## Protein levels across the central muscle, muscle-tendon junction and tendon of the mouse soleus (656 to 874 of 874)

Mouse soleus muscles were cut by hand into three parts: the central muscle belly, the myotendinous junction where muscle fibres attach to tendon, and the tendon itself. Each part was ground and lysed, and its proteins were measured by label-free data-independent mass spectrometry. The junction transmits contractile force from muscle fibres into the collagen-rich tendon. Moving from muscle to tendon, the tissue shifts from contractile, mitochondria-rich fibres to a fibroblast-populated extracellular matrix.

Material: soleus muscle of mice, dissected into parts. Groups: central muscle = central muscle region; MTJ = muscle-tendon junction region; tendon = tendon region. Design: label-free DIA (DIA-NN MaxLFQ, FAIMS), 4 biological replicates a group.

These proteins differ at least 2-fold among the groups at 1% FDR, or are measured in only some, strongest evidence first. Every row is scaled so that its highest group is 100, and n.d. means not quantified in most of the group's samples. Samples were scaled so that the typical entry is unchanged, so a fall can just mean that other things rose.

Mrps10, Small ribosomal subunit protein uS10m | central muscle = 83, MTJ = 100, tendon = 42
Cobl, Protein cordon-bleu | central muscle = 92, MTJ = 100, tendon = 32
Actr3, Actin-related protein 3 | central muscle = 39, MTJ = 46, tendon = 100
Myl3, Myosin light chain 3 | central muscle = 99, MTJ = 100, tendon = 33
Atp4a, Potassium-transporting ATPase alpha chain 1 | central muscle = 100, MTJ = 79, tendon = 29
Mup1, Major urinary protein 1 | central muscle = 41, MTJ = 28, tendon = 100
Svil, Supervillin | central muscle = 94, MTJ = 100, tendon = 45
Mthfd1, C-1-tetrahydrofolate synthase, cytoplasmic | central muscle = 100, MTJ = 84, tendon = 45
Gda, Guanine deaminase | central muscle = 49, MTJ = 36, tendon = 100
Ndufab1, Acyl carrier protein, mitochondrial | central muscle = 100, MTJ = 93, tendon = 45
Psip1, PC4 and SFRS1-interacting protein | central muscle = 41, MTJ = 43, tendon = 100
Cycs, Cytochrome c, somatic | central muscle = 100, MTJ = 91, tendon = 35
Hadha, Trifunctional enzyme subunit alpha, mitochondrial | central muscle = 86, MTJ = 100, tendon = 44
Kgd4, Alpha-ketoglutarate dehydrogenase component 4 | central muscle = 100, MTJ = 74, tendon = 35
Ttc1, Tetratricopeptide repeat protein 1 | central muscle = 100, MTJ = 97, tendon = 43
Bclaf1, Bcl-2-associated transcription factor 1 | central muscle = 34, MTJ = 94, tendon = 100
Dnajc3, DnaJ homolog subfamily C member 3 | central muscle = 43, MTJ = 58, tendon = 100
Mavs, Mitochondrial antiviral-signaling protein | central muscle = 88, MTJ = 100, tendon = 34
Akr1b7, Aldo-keto reductase family 1 member B7 | central muscle = 93, MTJ = 100, tendon = 40
Dlg1, Disks large homolog 1 | central muscle = 41, MTJ = 46, tendon = 100
Hbb-b2, Hemoglobin subunit beta-2 | central muscle = 78, MTJ = 38, tendon = 100
Arl8b, ADP-ribosylation factor-like protein 8B | central muscle = 33, MTJ = 38, tendon = 100
Synj2bp, Synaptojanin-2-binding protein | central muscle = 100, MTJ = 83, tendon = 32
Ruvbl1, RuvB-like 1 | central muscle = 34, MTJ = 37, tendon = 100
Mdh2, Malate dehydrogenase, mitochondrial | central muscle = 100, MTJ = 94, tendon = 47
Psmb4, Proteasome subunit beta type-4 | central muscle = 34, MTJ = 84, tendon = 100
Hba, Hemoglobin subunit alpha | central muscle = 79, MTJ = 43, tendon = 100
Nid2, Nidogen-2 | central muscle = 40, MTJ = 36, tendon = 100
Rpl31, Large ribosomal subunit protein eL31 | central muscle = 91, MTJ = 100, tendon = 47
Rps17, Small ribosomal subunit protein eS17 | central muscle = 100, MTJ = 71, tendon = 40
Dmac2l, ATP synthase subunit s, mitochondrial | central muscle = 100, MTJ = 79, tendon = 39
Sypl1, Synaptophysin-like protein 1 | central muscle = 38, MTJ = 56, tendon = 100
Snx5, Sorting nexin-5 | central muscle = 48, MTJ = 57, tendon = 100
Ubxn1, UBX domain-containing protein 1 | central muscle = 100, MTJ = 71, tendon = 37
Vapb, Vesicle-associated membrane protein-associated protein B | central muscle = 100, MTJ = 96, tendon = 48
Mcat, Malonyl-CoA-acyl carrier protein transacylase, mitochondrial | central muscle = 100, MTJ = 74, tendon = 47
Sarnp, SAP domain-containing ribonucleoprotein | central muscle = 75, MTJ = 100, tendon = 39
Spryd4, SPRY domain-containing protein 4 | central muscle = 54, MTJ = 100, tendon = 33
Ckmt2, Creatine kinase S-type, mitochondrial | central muscle = 100, MTJ = 77, tendon = 35
Itga6, Integrin alpha-6 | central muscle = 58, MTJ = 40, tendon = 100
Gstt1, Glutathione S-transferase theta-1 | central muscle = 43, MTJ = 41, tendon = 100
Pvalb, Parvalbumin alpha | central muscle = 100, MTJ = 34, tendon = 42
Mccc1, Methylcrotonoyl-CoA carboxylase subunit alpha, mitochondrial | central muscle = 42, MTJ = 46, tendon = 100
Slc25a4, ADP/ATP translocase 1 | central muscle = 91, MTJ = 100, tendon = 36
Hpcal1, Hippocalcin-like protein 1 | central muscle = 32, MTJ = 47, tendon = 100
Serpinh1, Serpin H1 | central muscle = 46, MTJ = 91, tendon = 100
Cdnf, Cerebral dopamine neurotrophic factor | central muscle = 100, MTJ = 88, tendon = 32
Coq3, Ubiquinone biosynthesis O-methyltransferase, mitochondrial | central muscle = 100, MTJ = 88, tendon = 42
Chd2, Chromodomain-helicase-DNA-binding protein 2 | central muscle = 100, MTJ = 57, tendon = 32
Top2b, DNA topoisomerase 2-beta | central muscle = 32, MTJ = 39, tendon = 100
Myh2, Myosin-2 | central muscle = 100, MTJ = 97, tendon = 41
Klhl41, Kelch-like protein 41 | central muscle = 77, MTJ = 100, tendon = 38
Tpi1, Triosephosphate isomerase | central muscle = 100, MTJ = 64, tendon = 35
Hnrnpf, Heterogeneous nuclear ribonucleoprotein F | central muscle = 45, MTJ = 59, tendon = 100
Vcan, Versican core protein | central muscle = 47, MTJ = 33, tendon = 100
Gpi, Glucose-6-phosphate isomerase | central muscle = 100, MTJ = 84, tendon = 42
Snd1, Staphylococcal nuclease domain-containing protein 1 | central muscle = 46, MTJ = 60, tendon = 100
Tbx15, T-box transcription factor TBX15 | central muscle = 100, MTJ = 65, tendon = 40
Pitpna, Phosphatidylinositol transfer protein alpha isoform | central muscle = 37, MTJ = 63, tendon = 100
Tapt1, Transmembrane anterior posterior transformation protein 1 | central muscle = 85, MTJ = 100, tendon = 47
Ppid, Peptidyl-prolyl cis-trans isomerase D | central muscle = 97, MTJ = 100, tendon = 46
Map2k3, Dual specificity mitogen-activated protein kinase kinase 3 | central muscle = 100, MTJ = 95, tendon = 41
Pfdn5, Prefoldin subunit 5 | central muscle = 100, MTJ = 96, tendon = 48
Vapa, Vesicle-associated membrane protein-associated protein A | central muscle = 100, MTJ = 84, tendon = 48
Tnni1, Troponin I, slow skeletal muscle | central muscle = 100, MTJ = 99, tendon = 43
Stip1, Stress-induced-phosphoprotein 1 | central muscle = 100, MTJ = 95, tendon = 47
Eef1a2, Elongation factor 1-alpha 2 | central muscle = 92, MTJ = 100, tendon = 47
Mtm1, Myotubularin | central muscle = 100, MTJ = 81, tendon = 36
Commd2, COMM domain-containing protein 2 | central muscle = 43, MTJ = 58, tendon = 100
Hsdl2, Hydroxysteroid dehydrogenase-like protein 2 | central muscle = 91, MTJ = 100, tendon = 45
Rps21, Small ribosomal subunit protein eS21 | central muscle = 100, MTJ = 64, tendon = 37
Dmd, Dystrophin | central muscle = 95, MTJ = 100, tendon = 39
Gcn1, Stalled ribosome sensor GCN1 | central muscle = 85, MTJ = 100, tendon = 39
Map1lc3a, Microtubule-associated protein 1 light chain 3 alpha | central muscle = 80, MTJ = 100, tendon = 46
Ap3d1, AP-3 complex subunit delta-1 | central muscle = 41, MTJ = 43, tendon = 100
Fundc2, FUN14 domain-containing protein 2 | central muscle = 93, MTJ = 100, tendon = 47
Abhd11, sn-1-specific diacylglycerol lipase ABHD11 | central muscle = 100, MTJ = 76, tendon = 38
Pcca, Propionyl-CoA carboxylase alpha chain, mitochondrial | central muscle = 100, MTJ = 79, tendon = 49
H2az1/H2az2, Histone H2A.Z | central muscle = 45, MTJ = 44, tendon = 100
Nmt1, Glycylpeptide N-tetradecanoyltransferase 1 | central muscle = 94, MTJ = 100, tendon = 44
Prune1, Exopolyphosphatase PRUNE1 | central muscle = 100, MTJ = 61, tendon = 40
Ablim1, Actin-binding LIM protein 1 | central muscle = 100, MTJ = 89, tendon = 43
Glo1, Lactoylglutathione lyase | central muscle = 100, MTJ = 86, tendon = 49
Aco1, Cytoplasmic aconitate hydratase | central muscle = 49, MTJ = 50, tendon = 100
Taldo1, Transaldolase | central muscle = 43, MTJ = 49, tendon = 100
Eps15, Epidermal growth factor receptor substrate 15 | central muscle = 43, MTJ = 47, tendon = 100
Itgb4, Integrin beta-4 | central muscle = 42, MTJ = 37, tendon = 100
Gmps, GMP synthase [glutamine-hydrolyzing] | central muscle = 100, MTJ = 66, tendon = 43
Arfgap2, ADP-ribosylation factor GTPase-activating protein 2 | central muscle = 100, MTJ = 96, tendon = 46
Hmgb2, High mobility group protein B2 | central muscle = 48, MTJ = 42, tendon = 100
Auh, Methylglutaconyl-CoA hydratase, mitochondrial | central muscle = 100, MTJ = 86, tendon = 45
Ddx46, Probable ATP-dependent RNA helicase DDX46 | central muscle = 100, MTJ = 35, tendon = 34
Mapk12, Mitogen-activated protein kinase 12 | central muscle = 96, MTJ = 100, tendon = 41
Pafah1b2, Platelet-activating factor acetylhydrolase IB subunit alpha2 | central muscle = 54, MTJ = 35, tendon = 100
Lactb, Serine beta-lactamase-like protein LACTB, mitochondrial | central muscle = 100, MTJ = 82, tendon = 42
Dhx9, ATP-dependent RNA helicase A | central muscle = 37, MTJ = 37, tendon = 100
Akap1, A-kinase anchor protein 1, mitochondrial | central muscle = 72, MTJ = 100, tendon = 40
Tpp1, Tripeptidyl-peptidase 1 | central muscle = 44, MTJ = 52, tendon = 100
Cct6a, T-complex protein 1 subunit zeta | central muscle = 50, MTJ = 57, tendon = 100
Vwa8, von Willebrand factor A domain-containing protein 8 | central muscle = 97, MTJ = 100, tendon = 44
Naa10, N-alpha-acetyltransferase 10 | central muscle = 100, MTJ = 91, tendon = 40
Pmpcb, Mitochondrial-processing peptidase subunit beta | central muscle = 41, MTJ = 37, tendon = 100
Ndufa4, Cytochrome c oxidase subunit NDUFA4 | central muscle = 100, MTJ = 68, tendon = 39
Hspd1, 60 kDa heat shock protein, mitochondrial | central muscle = 100, MTJ = 85, tendon = 50
Bst2, Bone marrow stromal antigen 2 | central muscle = 46, MTJ = 55, tendon = 100
Rpl7a, Large ribosomal subunit protein eL8 | central muscle = 100, MTJ = 60, tendon = 36
Mtdh, Protein LYRIC | central muscle = 47, MTJ = 36, tendon = 100
Txndc12, Thioredoxin domain-containing protein 12 | central muscle = 45, MTJ = 47, tendon = 100
Dhrs7c, Dehydrogenase/reductase SDR family member 7C | central muscle = 94, MTJ = 100, tendon = 38
Trappc4, Trafficking protein particle complex subunit 4 | central muscle = 42, MTJ = 47, tendon = 100
Slc30a9, Proton-coupled zinc antiporter SLC30A9, mitochondrial | central muscle = 100, MTJ = 78, tendon = 41
Abcb7, Iron-sulfur clusters transporter ABCB7, mitochondrial | central muscle = 76, MTJ = 100, tendon = 37
Fabp4, Fatty acid-binding protein, adipocyte | central muscle = 45, MTJ = 53, tendon = 100
Aprt, Adenine phosphoribosyltransferase | central muscle = 47, MTJ = 35, tendon = 100
Ppp2r2a, Serine/threonine-protein phosphatase 2A 55 kDa regulatory subunit B alpha isoform | central muscle = 100, MTJ = 76, tendon = 41
Gps1, COP9 signalosome complex subunit 1 | central muscle = 44, MTJ = 46, tendon = 100
Cav2, Caveolin-2 | central muscle = 43, MTJ = 43, tendon = 100
Ccs, Copper chaperone for superoxide dismutase | central muscle = 100, MTJ = 76, tendon = 44
Clta, Clathrin light chain A | central muscle = 48, MTJ = 54, tendon = 100
Smyd1, Histone-lysine N-methyltransferase Smyd1 | central muscle = 92, MTJ = 100, tendon = 37
Rps12, Small ribosomal subunit protein eS12 | central muscle = 100, MTJ = 74, tendon = 49
Myo1b, Unconventional myosin-Ib | central muscle = 47, MTJ = 60, tendon = 100
Hmox2, Heme oxygenase 2 | central muscle = 100, MTJ = 98, tendon = 46
Dnaja1, DnaJ homolog subfamily A member 1 | central muscle = 38, MTJ = 57, tendon = 100
Fabp3, Fatty acid-binding protein, heart | central muscle = 93, MTJ = 100, tendon = 38
Myl2, Myosin regulatory light chain 2, ventricular/cardiac muscle isoform | central muscle = 100, MTJ = 91, tendon = 39
Aco2, Aconitate hydratase, mitochondrial | central muscle = 100, MTJ = 87, tendon = 46
Cox7a2, Cytochrome c oxidase subunit 7A2, mitochondrial | central muscle = 97, MTJ = 100, tendon = 47
Eif4g2, Eukaryotic translation initiation factor 4 gamma 2 | central muscle = 82, MTJ = 100, tendon = 47
Eif3l, Eukaryotic translation initiation factor 3 subunit L | central muscle = 46, MTJ = 88, tendon = 100
Csnk2b, Casein kinase II subunit beta | central muscle = 100, MTJ = 90, tendon = 46
As3mt, Arsenite methyltransferase | central muscle = 98, MTJ = 100, tendon = 43
Lama4, Laminin subunit alpha-4 | central muscle = 45, MTJ = 54, tendon = 100
Eif4a2, Eukaryotic initiation factor 4A-II | central muscle = 42, MTJ = 70, tendon = 100
Eif2s2, Eukaryotic translation initiation factor 2 subunit 2 | central muscle = 100, MTJ = 88, tendon = 45
Mylk, Myosin light chain kinase, smooth muscle | central muscle = 46, MTJ = 46, tendon = 100
Pdk2, [Pyruvate dehydrogenase (acetyl-transferring)] kinase isozyme 2, mitochondrial | central muscle = 95, MTJ = 100, tendon = 41
Osbpl9, Oxysterol-binding protein-related protein 9 | central muscle = 42, MTJ = 64, tendon = 100
Atp5f1d, ATP synthase F(1) complex subunit delta, mitochondrial | central muscle = 100, MTJ = 95, tendon = 46
Nt5dc3, 5'-nucleotidase domain-containing protein 3 | central muscle = 100, MTJ = 60, tendon = 38
Hcfc1, Host cell factor 1 | central muscle = 48, MTJ = 51, tendon = 100
Clic4, Chloride intracellular channel protein 4 | central muscle = 48, MTJ = 60, tendon = 100
Smc1a, Structural maintenance of chromosomes protein 1A | central muscle = 45, MTJ = 56, tendon = 100
Rbm3, RNA-binding protein 3 | central muscle = 100, MTJ = 66, tendon = 39
Mndal, Myeloid cell nuclear differentiation antigen-like protein | central muscle = 41, MTJ = 49, tendon = 100
Lifr, Leukemia inhibitory factor receptor | central muscle = 100, MTJ = 39, tendon = 89
Wdr1, WD repeat-containing protein 1 | central muscle = 100, MTJ = 81, tendon = 48
Sirt5, NAD-dependent protein deacylase sirtuin-5, mitochondrial | central muscle = 58, MTJ = 100, tendon = 41
Eif2a, Eukaryotic translation initiation factor 2A | central muscle = 100, MTJ = 84, tendon = 49
Macf1, Microtubule-actin cross-linking factor 1, isoforms 1/2/3/4 | central muscle = 48, MTJ = 50, tendon = 100
Atp2a1, Sarcoplasmic/endoplasmic reticulum calcium ATPase 1 | central muscle = 95, MTJ = 100, tendon = 41
Ndufa1, NADH dehydrogenase [ubiquinone] 1 alpha subcomplex subunit 1 | central muscle = 89, MTJ = 100, tendon = 48
Phykpl, 5-phosphohydroxy-L-lysine phospho-lyase | central muscle = 100, MTJ = 97, tendon = 40
Ubap2l, Ubiquitin-associated protein 2-like | central muscle = 100, MTJ = 96, tendon = 41
Tmed9, Transmembrane emp24 domain-containing protein 9 | central muscle = 48, MTJ = 41, tendon = 100
Rpl18, Large ribosomal subunit protein eL18 | central muscle = 100, MTJ = 40, tendon = 52
Epb41, Protein 4.1 | central muscle = 76, MTJ = 40, tendon = 100
Strap, Serine-threonine kinase receptor-associated protein | central muscle = 89, MTJ = 100, tendon = 49
Fyco1, FYVE and coiled-coil domain-containing protein 1 | central muscle = 97, MTJ = 100, tendon = 45
Got2, Aspartate aminotransferase, mitochondrial | central muscle = 88, MTJ = 100, tendon = 41
Upf1, Regulator of nonsense transcripts 1 | central muscle = 45, MTJ = 74, tendon = 100
Myh11, Myosin-11 | central muscle = 49, MTJ = 48, tendon = 100
Actn4, Alpha-actinin-4 | central muscle = 68, MTJ = 47, tendon = 100
Adsl, Adenylosuccinate lyase | central muscle = 100, MTJ = 87, tendon = 43
Cluh, Clustered mitochondria protein homolog | central muscle = 86, MTJ = 100, tendon = 48
Snrpb2, U2 small nuclear ribonucleoprotein B'' | central muscle = 45, MTJ = 47, tendon = 100
Fermt2, Fermitin family homolog 2 | central muscle = 44, MTJ = 69, tendon = 100
Atp2b1, Plasma membrane calcium-transporting ATPase 1 | central muscle = 44, MTJ = 59, tendon = 100
Gnpda1, Glucosamine-6-phosphate deaminase 1 | central muscle = 43, MTJ = 48, tendon = 100
Mrpl9, Large ribosomal subunit protein bL9m | central muscle = 100, MTJ = 71, tendon = 43
Pcyox1, Prenylcysteine oxidase 1 | central muscle = 47, MTJ = 47, tendon = 100
Ndufb4, NADH dehydrogenase [ubiquinone] 1 beta subcomplex subunit 4 | central muscle = 100, MTJ = 84, tendon = 48
Hmbs, Porphobilinogen deaminase | central muscle = 100, MTJ = 76, tendon = 49
Pgls, 6-phosphogluconolactonase | central muscle = 100, MTJ = 86, tendon = 50
Cenpv, Centromere protein V | central muscle = 48, MTJ = 55, tendon = 100
Atp5f1b, ATP synthase F(1) complex catalytic subunit beta, mitochondrial | central muscle = 100, MTJ = 96, tendon = 50
Myoz3, Myozenin-3 | central muscle = 100, MTJ = 75, tendon = 42
Fah, Fumarylacetoacetase | central muscle = 50, MTJ = 47, tendon = 100
Dysf, Dysferlin | central muscle = 100, MTJ = 100, tendon = 50
Tjp1, Tight junction protein 1 | central muscle = 49, MTJ = 63, tendon = 100
Ldhb, L-lactate dehydrogenase B chain | central muscle = 91, MTJ = 100, tendon = 45
Ckm, Creatine kinase M-type | central muscle = 100, MTJ = 78, tendon = 44
Afg1l, AFG1-like ATPase | central muscle = 72, MTJ = 100, tendon = 49
Actbl2, Beta-actin-like protein 2 | central muscle = 100, MTJ = 71, tendon = 43
Hnrnph2, Heterogeneous nuclear ribonucleoprotein H2 | central muscle = 47, MTJ = 60, tendon = 100
Macroh2a1, Core histone macro-H2A.1 | central muscle = 43, MTJ = 51, tendon = 100
Paics, Bifunctional phosphoribosylaminoimidazole carboxylase/phosphoribosylaminoimidazole succinocarboxamide synthetase | central muscle = 100, MTJ = 63, tendon = 46
Cnn3, Calponin-3 | central muscle = 44, MTJ = 100, tendon = 88
Rpl18a, Large ribosomal subunit protein eL20 | central muscle = 72, MTJ = 100, tendon = 45
Lman1, Protein ERGIC-53 | central muscle = 48, MTJ = 60, tendon = 100
Chp1, Calcineurin B homologous protein 1 | central muscle = 47, MTJ = 47, tendon = 100
Mapk3, Mitogen-activated protein kinase 3 | central muscle = 46, MTJ = 44, tendon = 100
Gpd1, Glycerol-3-phosphate dehydrogenase [NAD(+)], cytoplasmic | central muscle = 76, MTJ = 44, tendon = 100
Pfn1, Profilin-1 | central muscle = 48, MTJ = 67, tendon = 100
Tiprl, TIP41-like protein | central muscle = 100, MTJ = 92, tendon = 48
Dars2, Aspartate--tRNA ligase, mitochondrial | central muscle = 100, MTJ = 98, tendon = 48
Gstp1, Glutathione S-transferase P 1 | central muscle = 100, MTJ = 83, tendon = 49
Itih4, Inter alpha-trypsin inhibitor, heavy chain 4 | central muscle = 53, MTJ = 46, tendon = 100
Gstk1, Glutathione S-transferase kappa 1 | central muscle = 89, MTJ = 100, tendon = 49
Hmgcl, Hydroxymethylglutaryl-CoA lyase, mitochondrial | central muscle = 100, MTJ = 96, tendon = 48
Khsrp, Far upstream element-binding protein 2 | central muscle = 47, MTJ = 48, tendon = 100
Reep5, Receptor expression-enhancing protein 5 | central muscle = 48, MTJ = 53, tendon = 100
Sec63, Translocation protein SEC63 homolog | central muscle = 46, MTJ = 48, tendon = 100
Uqcrc1, Cytochrome b-c1 complex subunit 1, mitochondrial | central muscle = 100, MTJ = 86, tendon = 50
Nup133, Nuclear pore complex protein Nup133 | central muscle = 47, MTJ = 64, tendon = 100
Tsnax, Translin-associated protein X | central muscle = 100, MTJ = 65, tendon = 48
Phka1, Phosphorylase b kinase regulatory subunit alpha, skeletal muscle isoform | central muscle = 100, MTJ = 80, tendon = 48
Actb/Actg1, Actin, cytoplasmic 1 | central muscle = 49, MTJ = 46, tendon = 100
Rpsa, Small ribosomal subunit protein uS2 | central muscle = 47, MTJ = 66, tendon = 100
Flnc, Filamin-C | central muscle = 100, MTJ = 100, tendon = 47
Thop1, Thimet oligopeptidase | central muscle = 100, MTJ = 72, tendon = 48
Echdc3, Enoyl-CoA hydratase domain-containing protein 3, mitochondrial | central muscle = 50, MTJ = 50, tendon = 100
Mrpl45, Large ribosomal subunit protein mL45 | central muscle = 100, MTJ = 77, tendon = 49
Oxct1, Succinyl-CoA:3-ketoacid coenzyme A transferase 1, mitochondrial | central muscle = 64, MTJ = 100, tendon = 48
Czib, CXXC motif containing zinc binding protein | central muscle = 93, MTJ = 100, tendon = 49
Gbp2, Guanylate-binding protein 2 | central muscle = 48, MTJ = 48, tendon = 100
Cdh13, Cadherin-13 | central muscle = 50, MTJ = 50, tendon = 100
Eml1, Echinoderm microtubule-associated protein-like 1 | central muscle = 100, MTJ = 93, tendon = 50
Cnpy3, Protein canopy homolog 3 | central muscle = 50, MTJ = 48, tendon = 100